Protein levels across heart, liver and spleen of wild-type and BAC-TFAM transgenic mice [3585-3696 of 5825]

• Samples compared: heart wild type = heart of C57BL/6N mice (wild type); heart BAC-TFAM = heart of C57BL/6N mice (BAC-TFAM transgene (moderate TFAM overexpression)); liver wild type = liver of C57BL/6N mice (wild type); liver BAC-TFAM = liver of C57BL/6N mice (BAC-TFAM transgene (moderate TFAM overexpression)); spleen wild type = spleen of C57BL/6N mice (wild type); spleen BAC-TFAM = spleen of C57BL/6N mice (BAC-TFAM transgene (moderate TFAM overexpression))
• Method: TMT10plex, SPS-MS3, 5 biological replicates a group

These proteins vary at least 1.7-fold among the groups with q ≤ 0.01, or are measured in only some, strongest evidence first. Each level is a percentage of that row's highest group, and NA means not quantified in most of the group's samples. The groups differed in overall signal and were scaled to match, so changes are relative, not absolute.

• Enpp3 Ectonucleotide pyrophosphatase/phosphodiesterase family member 3  heart wild type = 27, heart BAC-TFAM = 25, liver wild type = 100, liver BAC-TFAM = 89, spleen wild type = 20, spleen BAC-TFAM = 20
• Ufm1 Ubiquitin-fold modifier 1  heart wild type = 29, heart BAC-TFAM = 21, liver wild type = 100, liver BAC-TFAM = 75, spleen wild type = 15, spleen BAC-TFAM = 12
• Trabd TraB domain-containing protein  heart wild type = 96, heart BAC-TFAM = 100, liver wild type = 73, liver BAC-TFAM = 65, spleen wild type = 20, spleen BAC-TFAM = 18
• Dhx29 ATP-dependent RNA helicase DHX29  heart wild type = 39, heart BAC-TFAM = 41, liver wild type = 100, liver BAC-TFAM = 95, spleen wild type = 97, spleen BAC-TFAM = 95
• Ttc7a Tetratricopeptide repeat protein 7A  heart wild type = NA, heart BAC-TFAM = NA, liver wild type = 20, liver BAC-TFAM = 25, spleen wild type = 94, spleen BAC-TFAM = 100
• Shank3 SH3 and multiple ankyrin repeat domains protein 3  heart wild type = 93, heart BAC-TFAM = 100, liver wild type = 32, liver BAC-TFAM = 26, spleen wild type = 93, spleen BAC-TFAM = 91
• Rps7 Small ribosomal subunit protein eS7  heart wild type = 81, heart BAC-TFAM = 83, liver wild type = 100, liver BAC-TFAM = 72, spleen wild type = 33, spleen BAC-TFAM = 32
• Ap3b1 AP-3 complex subunit beta-1  heart wild type = 26, heart BAC-TFAM = 32, liver wild type = 98, liver BAC-TFAM = 100, spleen wild type = 69, spleen BAC-TFAM = 77
• Ckap5 Cytoskeleton-associated protein 5  heart wild type = 95, heart BAC-TFAM = 100, liver wild type = 37, liver BAC-TFAM = 39, spleen wild type = 65, spleen BAC-TFAM = 64
• Lgalsl Galectin-related protein  heart wild type = 100, heart BAC-TFAM = 73, liver wild type = 34, liver BAC-TFAM = 36, spleen wild type = 22, spleen BAC-TFAM = 22
• Zfp644 Zinc finger protein 644  heart wild type = 26, heart BAC-TFAM = 26, liver wild type = 28, liver BAC-TFAM = 30, spleen wild type = 100, spleen BAC-TFAM = 99
• Qsox1 Sulfhydryl oxidase 1  heart wild type = 84, heart BAC-TFAM = 100, liver wild type = 37, liver BAC-TFAM = 34, spleen wild type = 17, spleen BAC-TFAM = 18
• Scamp2 Secretory carrier-associated membrane protein 2  heart wild type = 35, heart BAC-TFAM = 37, liver wild type = 17, liver BAC-TFAM = 26, spleen wild type = 98, spleen BAC-TFAM = 100
• Dnajb1 DnaJ homolog subfamily B member 1  heart wild type = 34, heart BAC-TFAM = 39, liver wild type = 95, liver BAC-TFAM = 76, spleen wild type = 100, spleen BAC-TFAM = 89
• Vmac Vimentin-type intermediate filament-associated coiled-coil protein  heart wild type = 23, heart BAC-TFAM = 26, liver wild type = 31, liver BAC-TFAM = 31, spleen wild type = 82, spleen BAC-TFAM = 100
• Gpn1 GPN-loop GTPase 1  heart wild type = 29, heart BAC-TFAM = 29, liver wild type = 20, liver BAC-TFAM = 12, spleen wild type = 100, spleen BAC-TFAM = 95
• Dynll2 Dynein light chain 2, cytoplasmic  heart wild type = 71, heart BAC-TFAM = 100, liver wild type = 56, liver BAC-TFAM = 46, spleen wild type = 12, spleen BAC-TFAM = 15
• Ywhaq 14-3-3 protein theta  heart wild type = 12, heart BAC-TFAM = 19, liver wild type = 49, liver BAC-TFAM = 51, spleen wild type = 100, spleen BAC-TFAM = 78
• Spata13 Spermatogenesis associated 13  heart wild type = NA, heart BAC-TFAM = NA, liver wild type = 95, liver BAC-TFAM = 100, spleen wild type = 21, spleen BAC-TFAM = 21
• Derpc Decreased expression in renal and prostate cancer protein  heart wild type = 22, heart BAC-TFAM = 20, liver wild type = 35, liver BAC-TFAM = 35, spleen wild type = 100, spleen BAC-TFAM = 93
• Hspbp1 Hsp70-binding protein 1  heart wild type = 35, heart BAC-TFAM = 37, liver wild type = 21, liver BAC-TFAM = 22, spleen wild type = 77, spleen BAC-TFAM = 100
• Znf512 Zinc finger protein 512  heart wild type = 65, heart BAC-TFAM = 74, liver wild type = 30, liver BAC-TFAM = 34, spleen wild type = 92, spleen BAC-TFAM = 100
• Sp3 Transcription factor Sp3  heart wild type = NA, heart BAC-TFAM = NA, liver wild type = 10, liver BAC-TFAM = 12, spleen wild type = 100, spleen BAC-TFAM = 92
• Selenoh Selenoprotein H  heart wild type = 38, heart BAC-TFAM = 54, liver wild type = 28, liver BAC-TFAM = 26, spleen wild type = 100, spleen BAC-TFAM = 97
• Gbp9 Guanylate-binding protein 9  heart wild type = 39, heart BAC-TFAM = 41, liver wild type = 29, liver BAC-TFAM = 31, spleen wild type = 100, spleen BAC-TFAM = 99
• Hivep2 Transcription factor HIVEP2  heart wild type = NA, heart BAC-TFAM = NA, liver wild type = 100, liver BAC-TFAM = 74, spleen wild type = 15, spleen BAC-TFAM = 16
• Tpm4 Tropomyosin alpha-4 chain  heart wild type = 100, heart BAC-TFAM = 87, liver wild type = 34, liver BAC-TFAM = 38, spleen wild type = 88, spleen BAC-TFAM = 82
• Hemk2 Methyltransferase HEMK2  heart wild type = 83, heart BAC-TFAM = 100, liver wild type = 24, liver BAC-TFAM = 28, spleen wild type = 21, spleen BAC-TFAM = 27
• Ubfd1 Ubiquitin domain-containing protein UBFD1  heart wild type = 54, heart BAC-TFAM = 59, liver wild type = 93, liver BAC-TFAM = 100, spleen wild type = 22, spleen BAC-TFAM = 28
• Psmd9 26S proteasome non-ATPase regulatory subunit 9  heart wild type = 84, heart BAC-TFAM = 75, liver wild type = 100, liver BAC-TFAM = 84, spleen wild type = 35, spleen BAC-TFAM = 33
• Sart1 U4/U6.U5 tri-snRNP-associated protein 1  heart wild type = 30, heart BAC-TFAM = 27, liver wild type = 47, liver BAC-TFAM = 47, spleen wild type = 100, spleen BAC-TFAM = 95
• Paip1 Polyadenylate-binding protein-interacting protein 1  heart wild type = 20, heart BAC-TFAM = 30, liver wild type = 21, liver BAC-TFAM = 22, spleen wild type = 92, spleen BAC-TFAM = 100
• Akr1e2 1,5-anhydro-D-fructose reductase  heart wild type = 54, heart BAC-TFAM = 52, liver wild type = 77, liver BAC-TFAM = 100, spleen wild type = 26, spleen BAC-TFAM = 24
• Sf3a1 Splicing factor 3A subunit 1  heart wild type = 37, heart BAC-TFAM = 40, liver wild type = 95, liver BAC-TFAM = 97, spleen wild type = 100, spleen BAC-TFAM = 99
• Eif3g Eukaryotic translation initiation factor 3 subunit G  heart wild type = 27, heart BAC-TFAM = 30, liver wild type = 98, liver BAC-TFAM = 100, spleen wild type = 25, spleen BAC-TFAM = 28
• Trappc5 Trafficking protein particle complex subunit 5  heart wild type = 77, heart BAC-TFAM = 89, liver wild type = 27, liver BAC-TFAM = 28, spleen wild type = 100, spleen BAC-TFAM = 88
• Gpx3 Glutathione peroxidase 3  heart wild type = 100, heart BAC-TFAM = 93, liver wild type = 17, liver BAC-TFAM = 23, spleen wild type = 14, spleen BAC-TFAM = 17
• Serpina1d Alpha-1-antitrypsin 1-4  heart wild type = 68, heart BAC-TFAM = 100, liver wild type = 47, liver BAC-TFAM = 38, spleen wild type = 18, spleen BAC-TFAM = 18
• Gzma Granzyme A  heart wild type = NA, heart BAC-TFAM = NA, liver wild type = 14, liver BAC-TFAM = 16, spleen wild type = 78, spleen BAC-TFAM = 100
• Hint2 Adenosine 5'-monophosphoramidase HINT2  heart wild type = 100, heart BAC-TFAM = 89, liver wild type = 43, liver BAC-TFAM = 26, spleen wild type = 16, spleen BAC-TFAM = 18
• Zhx1 Zinc fingers and homeoboxes protein 1  heart wild type = NA, heart BAC-TFAM = NA, liver wild type = 100, liver BAC-TFAM = 95, spleen wild type = 28, spleen BAC-TFAM = 31
• Basp1 Brain acid soluble protein 1  heart wild type = 20, heart BAC-TFAM = 21, liver wild type = 37, liver BAC-TFAM = 38, spleen wild type = 100, spleen BAC-TFAM = 98
• Ndufaf6 NADH dehydrogenase (ubiquinone) complex I, assembly factor 6  heart wild type = 92, heart BAC-TFAM = 100, liver wild type = 22, liver BAC-TFAM = 20, spleen wild type = NA, spleen BAC-TFAM = NA
• Dctn1 Dynactin subunit 1  heart wild type = 100, heart BAC-TFAM = 92, liver wild type = 38, liver BAC-TFAM = 34, spleen wild type = 45, spleen BAC-TFAM = 44
• Stoml2 Stomatin-like protein 2, mitochondrial  heart wild type = 55, heart BAC-TFAM = 57, liver wild type = 94, liver BAC-TFAM = 100, spleen wild type = 36, spleen BAC-TFAM = 33
• Dag1 Dystroglycan 1  heart wild type = 95, heart BAC-TFAM = 100, liver wild type = 47, liver BAC-TFAM = 48, spleen wild type = 31, spleen BAC-TFAM = 31
• Pde12 2',5'-phosphodiesterase 12  heart wild type = 31, heart BAC-TFAM = 27, liver wild type = 46, liver BAC-TFAM = 49, spleen wild type = 97, spleen BAC-TFAM = 100
• Cpn2 Carboxypeptidase N subunit 2  heart wild type = 76, heart BAC-TFAM = 100, liver wild type = 62, liver BAC-TFAM = 58, spleen wild type = 24, spleen BAC-TFAM = 21
• Neurl4 Neuralized-like protein 4  heart wild type = 63, heart BAC-TFAM = 51, liver wild type = 100, liver BAC-TFAM = 83, spleen wild type = 25, spleen BAC-TFAM = 20
• Tmx3 Protein disulfide-isomerase TMX3  heart wild type = 91, heart BAC-TFAM = 100, liver wild type = 33, liver BAC-TFAM = 33, spleen wild type = 67, spleen BAC-TFAM = 65
• Spag7 Sperm-associated antigen 7  heart wild type = 58, heart BAC-TFAM = 72, liver wild type = 35, liver BAC-TFAM = 37, spleen wild type = 97, spleen BAC-TFAM = 100
• Pgs1 CDP-diacylglycerol--glycerol-3-phosphate 3-phosphatidyltransferase, mitochondrial  heart wild type = 100, heart BAC-TFAM = 93, liver wild type = NA, liver BAC-TFAM = NA, spleen wild type = 27, spleen BAC-TFAM = 26
• Vim Vimentin  heart wild type = 100, heart BAC-TFAM = 87, liver wild type = 31, liver BAC-TFAM = 28, spleen wild type = 38, spleen BAC-TFAM = 37
• Ptbp2 Polypyrimidine tract-binding protein 2  heart wild type = 85, heart BAC-TFAM = 100, liver wild type = 20, liver BAC-TFAM = 22, spleen wild type = NA, spleen BAC-TFAM = NA
• Rela Transcription factor p65  heart wild type = 41, heart BAC-TFAM = 40, liver wild type = 41, liver BAC-TFAM = 41, spleen wild type = 93, spleen BAC-TFAM = 100
• Aak1 AP2-associated protein kinase 1  heart wild type = 97, heart BAC-TFAM = 100, liver wild type = 43, liver BAC-TFAM = 37, spleen wild type = 80, spleen BAC-TFAM = 84
• Mlst8 Target of rapamycin complex subunit LST8  heart wild type = 44, heart BAC-TFAM = 40, liver wild type = 24, liver BAC-TFAM = 22, spleen wild type = 100, spleen BAC-TFAM = 88
• Lrrfip2 Leucine-rich repeat flightless-interacting protein 2  heart wild type = 91, heart BAC-TFAM = 100, liver wild type = 39, liver BAC-TFAM = 36, spleen wild type = 51, spleen BAC-TFAM = 51
• Apmap Adipocyte plasma membrane-associated protein  heart wild type = 30, heart BAC-TFAM = 35, liver wild type = 92, liver BAC-TFAM = 100, spleen wild type = 37, spleen BAC-TFAM = 39
• Chmp5 Charged multivesicular body protein 5  heart wild type = 99, heart BAC-TFAM = 100, liver wild type = 27, liver BAC-TFAM = 29, spleen wild type = 73, spleen BAC-TFAM = 71
• Plxna1 Plexin-A1  heart wild type = 25, heart BAC-TFAM = 24, liver wild type = NA, liver BAC-TFAM = NA, spleen wild type = 100, spleen BAC-TFAM = 80
• Slfn5 Schlafen family member 5  heart wild type = 37, heart BAC-TFAM = 61, liver wild type = 11, liver BAC-TFAM = 17, spleen wild type = 85, spleen BAC-TFAM = 100
• H1-1 Histone H1.1  heart wild type = 76, heart BAC-TFAM = 70, liver wild type = 20, liver BAC-TFAM = 27, spleen wild type = 100, spleen BAC-TFAM = 87
• Spast Spastin  heart wild type = 32, heart BAC-TFAM = 30, liver wild type = 82, liver BAC-TFAM = 68, spleen wild type = 100, spleen BAC-TFAM = 99
• Mrpl30 Large ribosomal subunit protein uL30m  heart wild type = 93, heart BAC-TFAM = 100, liver wild type = 29, liver BAC-TFAM = 25, spleen wild type = NA, spleen BAC-TFAM = NA
• Pard3 Partitioning defective 3 homolog  heart wild type = 29, heart BAC-TFAM = 28, liver wild type = 100, liver BAC-TFAM = 91, spleen wild type = NA, spleen BAC-TFAM = NA
• Tpst1 Protein-tyrosine sulfotransferase 1  heart wild type = NA, heart BAC-TFAM = NA, liver wild type = 100, liver BAC-TFAM = 78, spleen wild type = 21, spleen BAC-TFAM = 20
• Rexo2 Oligoribonuclease, mitochondrial  heart wild type = 53, heart BAC-TFAM = 40, liver wild type = 22, liver BAC-TFAM = 21, spleen wild type = 100, spleen BAC-TFAM = 86
• Gtf3c5 General transcription factor 3C polypeptide 5  heart wild type = 45, heart BAC-TFAM = 44, liver wild type = 35, liver BAC-TFAM = 40, spleen wild type = 96, spleen BAC-TFAM = 100
• Nup153 Nuclear pore complex protein Nup153  heart wild type = 26, heart BAC-TFAM = 25, liver wild type = 45, liver BAC-TFAM = 42, spleen wild type = 100, spleen BAC-TFAM = 94
• Gm45808 Predicted gene 45808  heart wild type = 31, heart BAC-TFAM = 29, liver wild type = 34, liver BAC-TFAM = 34, spleen wild type = 96, spleen BAC-TFAM = 100
• Dhrs11 Dehydrogenase/reductase SDR family member 11  heart wild type = 100, heart BAC-TFAM = 92, liver wild type = 24, liver BAC-TFAM = 32, spleen wild type = 50, spleen BAC-TFAM = 45
• Srek1 Splicing regulatory glutamine/lysine-rich protein 1  heart wild type = 32, heart BAC-TFAM = 29, liver wild type = 54, liver BAC-TFAM = 49, spleen wild type = 82, spleen BAC-TFAM = 100
• Wdr46 WD repeat-containing protein 46  heart wild type = NA, heart BAC-TFAM = NA, liver wild type = 25, liver BAC-TFAM = 23, spleen wild type = 92, spleen BAC-TFAM = 100
• D3Ertd751e UPF0462 protein C4orf33 homolog  heart wild type = 100, heart BAC-TFAM = 98, liver wild type = 34, liver BAC-TFAM = 31, spleen wild type = 14, spleen BAC-TFAM = 13
• Actr2 Actin-related protein 2  heart wild type = 51, heart BAC-TFAM = 52, liver wild type = 30, liver BAC-TFAM = 30, spleen wild type = 100, spleen BAC-TFAM = 99
• Pxn Paxillin  heart wild type = 90, heart BAC-TFAM = 100, liver wild type = 41, liver BAC-TFAM = 38, spleen wild type = 31, spleen BAC-TFAM = 34
• Cast Calpastatin  heart wild type = 100, heart BAC-TFAM = 84, liver wild type = 41, liver BAC-TFAM = 37, spleen wild type = 43, spleen BAC-TFAM = 45
• Csde1 Cold shock domain-containing protein E1  heart wild type = 38, heart BAC-TFAM = 39, liver wild type = 98, liver BAC-TFAM = 100, spleen wild type = 77, spleen BAC-TFAM = 72
• Cstb Cystatin-B  heart wild type = 32, heart BAC-TFAM = 35, liver wild type = 95, liver BAC-TFAM = 100, spleen wild type = 16, spleen BAC-TFAM = 29
• Spag9 C-Jun-amino-terminal kinase-interacting protein 4  heart wild type = 96, heart BAC-TFAM = 100, liver wild type = 38, liver BAC-TFAM = 43, spleen wild type = 38, spleen BAC-TFAM = 39
• Cdkn2aip CDKN2A-interacting protein  heart wild type = 31, heart BAC-TFAM = 25, liver wild type = 100, liver BAC-TFAM = 92, spleen wild type = 93, spleen BAC-TFAM = 93
• Sh3glb2 Endophilin-B2  heart wild type = 100, heart BAC-TFAM = 96, liver wild type = 31, liver BAC-TFAM = 32, spleen wild type = 54, spleen BAC-TFAM = 49
• Ube2o (E3-independent) E2 ubiquitin-conjugating enzyme UBE2O  heart wild type = 54, heart BAC-TFAM = 49, liver wild type = 28, liver BAC-TFAM = 29, spleen wild type = 100, spleen BAC-TFAM = 80
• Myo1c Unconventional myosin-Ic  heart wild type = 78, heart BAC-TFAM = 100, liver wild type = 17, liver BAC-TFAM = 22, spleen wild type = 29, spleen BAC-TFAM = 28
• Hopx Homeodomain-only protein  heart wild type = 100, heart BAC-TFAM = 50, liver wild type = 14, liver BAC-TFAM = 16, spleen wild type = 24, spleen BAC-TFAM = 21
• Psmb7 Proteasome subunit beta type-7  heart wild type = 68, heart BAC-TFAM = 70, liver wild type = 86, liver BAC-TFAM = 100, spleen wild type = 28, spleen BAC-TFAM = 24
• Bag6 Large proline-rich protein BAG6  heart wild type = 96, heart BAC-TFAM = 100, liver wild type = 51, liver BAC-TFAM = 51, spleen wild type = 34, spleen BAC-TFAM = 32
• Snap23 Synaptosomal-associated protein 23  heart wild type = 52, heart BAC-TFAM = 52, liver wild type = 30, liver BAC-TFAM = 32, spleen wild type = 100, spleen BAC-TFAM = 92
• Agtpbp1 Cytosolic carboxypeptidase 1  heart wild type = 79, heart BAC-TFAM = 100, liver wild type = NA, liver BAC-TFAM = NA, spleen wild type = 23, spleen BAC-TFAM = 21
• Fga Fibrinogen alpha chain  heart wild type = 100, heart BAC-TFAM = 78, liver wild type = 55, liver BAC-TFAM = 43, spleen wild type = 16, spleen BAC-TFAM = 15
• Grn Progranulin  heart wild type = 13, heart BAC-TFAM = 3, liver wild type = 53, liver BAC-TFAM = 28, spleen wild type = 100, spleen BAC-TFAM = 62
• Caap1 Caspase activity and apoptosis inhibitor 1  heart wild type = NA, heart BAC-TFAM = NA, liver wild type = 100, liver BAC-TFAM = 93, spleen wild type = 26, spleen BAC-TFAM = 28
• Xab2 Pre-mRNA-splicing factor SYF1  heart wild type = 15, heart BAC-TFAM = 14, liver wild type = 32, liver BAC-TFAM = 48, spleen wild type = 100, spleen BAC-TFAM = 100
• Vps13c Intermembrane lipid transfer protein VPS13C  heart wild type = 92, heart BAC-TFAM = 100, liver wild type = 43, liver BAC-TFAM = 43, spleen wild type = 29, spleen BAC-TFAM = 32
• D17h6s53e Uncharacterized protein C6orf47 homolog  heart wild type = 35, heart BAC-TFAM = 37, liver wild type = 84, liver BAC-TFAM = 75, spleen wild type = 92, spleen BAC-TFAM = 100
• Rufy1 RUN and FYVE domain-containing protein 1  heart wild type = 93, heart BAC-TFAM = 100, liver wild type = 36, liver BAC-TFAM = 34, spleen wild type = 88, spleen BAC-TFAM = 86
• Trappc9 Trafficking protein particle complex subunit 9  heart wild type = 76, heart BAC-TFAM = 81, liver wild type = 28, liver BAC-TFAM = 26, spleen wild type = 97, spleen BAC-TFAM = 100
• Nt5e 5'-nucleotidase  heart wild type = 23, heart BAC-TFAM = 24, liver wild type = 69, liver BAC-TFAM = 57, spleen wild type = 100, spleen BAC-TFAM = 93
• Cmc1 COX assembly mitochondrial protein homolog  heart wild type = 100, heart BAC-TFAM = 83, liver wild type = NA, liver BAC-TFAM = NA, spleen wild type = 21, spleen BAC-TFAM = 18
• Ncln BOS complex subunit NCLN  heart wild type = 46, heart BAC-TFAM = 43, liver wild type = 100, liver BAC-TFAM = 100, spleen wild type = 28, spleen BAC-TFAM = 28
• Prpf39 Pre-mRNA-processing factor 39  heart wild type = NA, heart BAC-TFAM = NA, liver wild type = 24, liver BAC-TFAM = 27, spleen wild type = 100, spleen BAC-TFAM = 84
• COA4 Cytochrome c oxidase assembly factor 4 homolog, mitochondrial  heart wild type = 93, heart BAC-TFAM = 100, liver wild type = 22, liver BAC-TFAM = 26, spleen wild type = 32, spleen BAC-TFAM = 24
• Cdc42bpb Serine/threonine-protein kinase MRCK beta  heart wild type = 33, heart BAC-TFAM = 33, liver wild type = 97, liver BAC-TFAM = 100, spleen wild type = 46, spleen BAC-TFAM = 48
• Rasip1 Ras-interacting protein 1  heart wild type = 100, heart BAC-TFAM = 98, liver wild type = 30, liver BAC-TFAM = 31, spleen wild type = 41, spleen BAC-TFAM = 46
• Zbtb11 Zinc finger and BTB domain-containing protein 11  heart wild type = NA, heart BAC-TFAM = NA, liver wild type = 17, liver BAC-TFAM = 16, spleen wild type = 74, spleen BAC-TFAM = 100
• Pou2f1 POU domain, class 2, transcription factor 1  heart wild type = 82, heart BAC-TFAM = 87, liver wild type = 33, liver BAC-TFAM = 29, spleen wild type = 92, spleen BAC-TFAM = 100
• Vps36 Vacuolar protein-sorting-associated protein 36  heart wild type = 97, heart BAC-TFAM = 100, liver wild type = 35, liver BAC-TFAM = 40, spleen wild type = 45, spleen BAC-TFAM = 48
• Dhfr Dihydrofolate reductase  heart wild type = NA, heart BAC-TFAM = NA, liver wild type = 100, liver BAC-TFAM = 97, spleen wild type = 29, spleen BAC-TFAM = 30
• Lyrm2 LYR motif-containing protein 2  heart wild type = 100, heart BAC-TFAM = 96, liver wild type = 31, liver BAC-TFAM = 28, spleen wild type = NA, spleen BAC-TFAM = NA
• Pus1 Pseudouridylate synthase 1 homolog  heart wild type = NA, heart BAC-TFAM = NA, liver wild type = 24, liver BAC-TFAM = 28, spleen wild type = 100, spleen BAC-TFAM = 98
• Nudcd1 NudC domain-containing protein 1  heart wild type = 37, heart BAC-TFAM = 34, liver wild type = 45, liver BAC-TFAM = 38, spleen wild type = 100, spleen BAC-TFAM = 91